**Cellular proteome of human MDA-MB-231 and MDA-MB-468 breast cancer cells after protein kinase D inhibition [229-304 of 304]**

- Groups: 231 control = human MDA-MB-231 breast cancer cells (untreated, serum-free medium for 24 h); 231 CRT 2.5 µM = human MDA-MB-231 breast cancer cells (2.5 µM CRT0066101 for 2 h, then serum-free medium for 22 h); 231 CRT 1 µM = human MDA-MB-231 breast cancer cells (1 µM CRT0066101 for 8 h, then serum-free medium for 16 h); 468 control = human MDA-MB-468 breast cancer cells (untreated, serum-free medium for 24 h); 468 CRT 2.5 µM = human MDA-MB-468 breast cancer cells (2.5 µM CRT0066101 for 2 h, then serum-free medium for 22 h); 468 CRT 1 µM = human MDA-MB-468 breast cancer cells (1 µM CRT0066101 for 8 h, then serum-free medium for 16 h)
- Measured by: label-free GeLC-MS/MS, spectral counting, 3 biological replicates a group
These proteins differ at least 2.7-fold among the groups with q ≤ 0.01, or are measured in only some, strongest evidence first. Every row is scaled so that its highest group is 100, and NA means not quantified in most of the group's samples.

| gene name | description | 231 control | 231 CRT 2.5 µM | 231 CRT 1 µM | 468 control | 468 CRT 2.5 µM | 468 CRT 1 µM |
| --- | --- | --- | --- | --- | --- | --- | --- |
| MDC1 | Mediator of DNA damage checkpoint protein 1 | 47 | 44 | 34 | 96 | 100 | 91 |
| CORO1C/CORO6 | Coronin-1C | 98 | 100 | 94 | 47 | 38 | 37 |
| PKN1 | Serine/threonine-protein kinase N1 | 100 | 90 | 93 | 32 | 30 | 28 |
| RAB27B | Ras-related protein Rab-27B | 57 | 80 | 100 | 45 | 27 | 38 |
| COMT | Catechol O-methyltransferase | 32 | 48 | 42 | 100 | 67 | 94 |
| MMUT | Methylmalonyl-CoA mutase, mitochondrial | 31 | 31 | 37 | 87 | 89 | 100 |
| BAG6 | Large proline-rich protein BAG6 | 50 | 40 | 33 | 81 | 86 | 100 |
| SLK | STE20-like serine/threonine-protein kinase | 91 | 83 | 100 | 41 | 33 | 41 |
| WDR11 | WD repeat-containing protein 11 | 100 | 63 | 79 | 24 | 26 | 25 |
| DHX16 | Pre-mRNA-splicing factor ATP-dependent RNA helicase DHX16 | 54 | 37 | 42 | 92 | 100 | 95 |
| AP2A2 | AP-2 complex subunit alpha-2 | 93 | 91 | 100 | 40 | 29 | 34 |
| SFN | 14-3-3 protein sigma | 30 | 38 | 48 | 100 | 79 | 76 |
| MTDH | Protein LYRIC | 100 | 80 | 100 | 40 | 37 | 33 |
| MAN2A1 | Alpha-mannosidase 2 | 91 | 89 | 100 | 22 | 33 | 36 |
| ASPH | Aspartyl/asparaginyl beta-hydroxylase | 96 | 83 | 100 | 28 | 46 | 39 |
| NCEH1 | Neutral cholesterol ester hydrolase 1 | 100 | 99 | 93 | 26 | 37 | 38 |
| RAB21 | Ras-related protein Rab-21 | 96 | 97 | 100 | 49 | 33 | 46 |
| RMDN1 | Regulator of microtubule dynamics protein 1 | 61 | 85 | 100 | 30 | 30 | 33 |
| LNPEP | Leucyl-cystinyl aminopeptidase | 83 | 100 | 79 | 30 | 41 | 30 |
| GLG1 | Golgi apparatus protein 1 | 34 | 32 | 33 | 97 | 72 | 100 |
| S100A16 | Protein S100-A16 | 47 | 35 | 50 | 89 | 100 | 88 |
| MSH6 | DNA mismatch repair protein Msh6 | 38 | 47 | 37 | 88 | 100 | 92 |
| PCK2/PCK1 | Phosphoenolpyruvate carboxykinase [GTP], mitochondrial | 54 | 38 | 20 | 85 | 83 | 100 |
| PYCR1 | Pyrroline-5-carboxylate reductase 1, mitochondrial | 28 | 29 | 24 | 81 | 84 | 100 |
| PDE12 | 2',5'-phosphodiesterase 12 | 100 | 92 | 63 | 30 | 30 | 20 |
| NAGK | N-acetyl-D-glucosamine kinase | 34 | 36 | 34 | 100 | 54 | 72 |
| CYP1B1 | Cytochrome P450 1B1 | NA | 18 | 30 | 30 | 100 | 72 |
| DDX24 | ATP-dependent RNA helicase DDX24 | 74 | 89 | 100 | 48 | 33 | 36 |
| PDLIM7 | PDZ and LIM domain protein 7 | 93 | 100 | 91 | 40 | 30 | 34 |
| GGCT | Gamma-glutamylcyclotransferase | 33 | 43 | 53 | 100 | 98 | 99 |
| EML4 | Echinoderm microtubule-associated protein-like 4 | 51 | 37 | 40 | 97 | 100 | 90 |
| ZNRD2 | Protein ZNRD2 | 25 | 45 | 35 | 100 | 85 | 100 |
| FDFT1 | Squalene synthase | 56 | 54 | 30 | 70 | 71 | 100 |
| USP15 | Ubiquitin carboxyl-terminal hydrolase 15 | 81 | 72 | 100 | 37 | 56 | 28 |
| LYAR | Cell growth-regulating nucleolar protein | 99 | 100 | 84 | 29 | 20 | 50 |
| SON | Protein SON | 48 | 42 | 34 | 100 | 87 | 97 |
| TK1 | Thymidine kinase, cytosolic | 44 | 30 | 40 | 51 | 100 | 99 |
| MCM4/MCM8 | DNA replication licensing factor MCM4 | 33 | 34 | 46 | 100 | 92 | 97 |
| OSBPL8 | Oxysterol-binding protein-related protein 8 | 100 | 82 | 85 | 31 | 32 | 42 |
| RAVER1 | Ribonucleoprotein PTB-binding 1 | 44 | 42 | 35 | 100 | 81 | 82 |
| FAM114A1 | Protein NOXP20 | 96 | 81 | 100 | 29 | 39 | 74 |
| PTPN11 | Tyrosine-protein phosphatase non-receptor type 11 | 92 | 100 | 86 | 22 | 29 | 27 |
| AFDN | Afadin | 38 | 28 | 22 | 87 | 100 | 86 |
| OVCA2 | Esterase OVCA2 | 57 | 77 | 100 | 43 | 30 | 33 |
| ITPR3 | Inositol 1,4,5-trisphosphate-gated calcium channel ITPR3 | 91 | 100 | 90 | 30 | 48 | 39 |
| RUFY1 | RUN and FYVE domain-containing protein 1 | 100 | 73 | 83 | 34 | 38 | 41 |
| MVD | Diphosphomevalonate decarboxylase | 34 | 42 | 42 | 89 | 64 | 100 |
| NUP210 | Nuclear pore membrane glycoprotein 210 | 84 | 98 | 100 | 29 | 43 | 35 |
| UPF2 | Regulator of nonsense transcripts 2 | 33 | 34 | 29 | 56 | 100 | 86 |
| SUPT5H | Transcription elongation factor SPT5 | 45 | 37 | 44 | 86 | 100 | 94 |
| STAG2/STAG3 | Cohesin subunit SA-2 | 47 | 34 | 52 | 77 | 100 | 79 |
| PALM2AKAP2 | PALM2-AKAP2 fusion protein | 90 | 84 | 100 | 33 | 53 | 56 |
| PALLD | Palladin | 90 | 100 | 78 | 41 | 32 | 49 |
| XPNPEP1 | Xaa-Pro aminopeptidase 1 | 100 | 85 | 88 | 41 | 32 | 75 |
| YLPM1 | YLP motif-containing protein 1 | 100 | 98 | 96 | 35 | 57 | 52 |
| OGFR | Opioid growth factor receptor | 92 | 100 | 90 | 44 | 40 | 35 |
| CKAP4 | Cytoskeleton-associated protein 4 | 100 | 84 | 84 | 35 | 36 | 33 |
| ANKFY1 | Rabankyrin-5 | 100 | 71 | 69 | 55 | 28 | 32 |
| STRN | Striatin | 54 | 26 | 47 | 97 | 57 | 100 |
| CPT2 | Carnitine O-palmitoyltransferase 2, mitochondrial | 42 | 41 | 37 | 83 | 98 | 100 |
| NFKB2 | Nuclear factor NF-kappa-B p100 subunit | 100 | 65 | 69 | 29 | 33 | 40 |
| PDXK | Pyridoxal kinase | 37 | 50 | 47 | 97 | 96 | 100 |
| AGL | Glycogen debranching enzyme | 33 | 37 | 48 | 100 | 77 | 94 |
| ETHE1 | Persulfide dioxygenase ETHE1, mitochondrial | 39 | 35 | 38 | 100 | 77 | 82 |
| RIC8A | Chaperone Ric-8A | 81 | 100 | 84 | 34 | 43 | 39 |
| LMAN1 | Protein ERGIC-53 | 88 | 100 | 83 | 53 | 34 | 37 |
| MAGED2/TRO | Melanoma-associated antigen D2 | 100 | 86 | 95 | 46 | 30 | 53 |
| GSTK1 | Glutathione S-transferase kappa 1 | 37 | 63 | 72 | 100 | 98 | 92 |
| PITHD1 | PITH domain-containing protein 1 | 37 | 33 | 46 | 100 | 87 | 70 |
| HAT1 | Histone acetyltransferase type B catalytic subunit | 48 | 53 | 35 | 69 | 100 | 78 |
| HSDL2 | Hydroxysteroid dehydrogenase-like protein 2 | 89 | 87 | 100 | 32 | 63 | 46 |
| EXOSC10 | Exosome complex component 10 | 96 | 84 | 100 | 57 | 50 | 34 |
| ILK | Scaffold protein ILK | 90 | 100 | 98 | 37 | 32 | 43 |
| SRRM1 | Serine/arginine repetitive matrix protein 1 | 55 | 51 | 36 | 100 | 97 | 100 |
| PDXDC1/PDXDC2P | Pyridoxal-dependent decarboxylase domain-containing protein 1 | 35 | 39 | 39 | 72 | 100 | 71 |
| TMEM43 | Transmembrane protein 43 | 87 | 100 | 90 | 35 | 34 | 45 |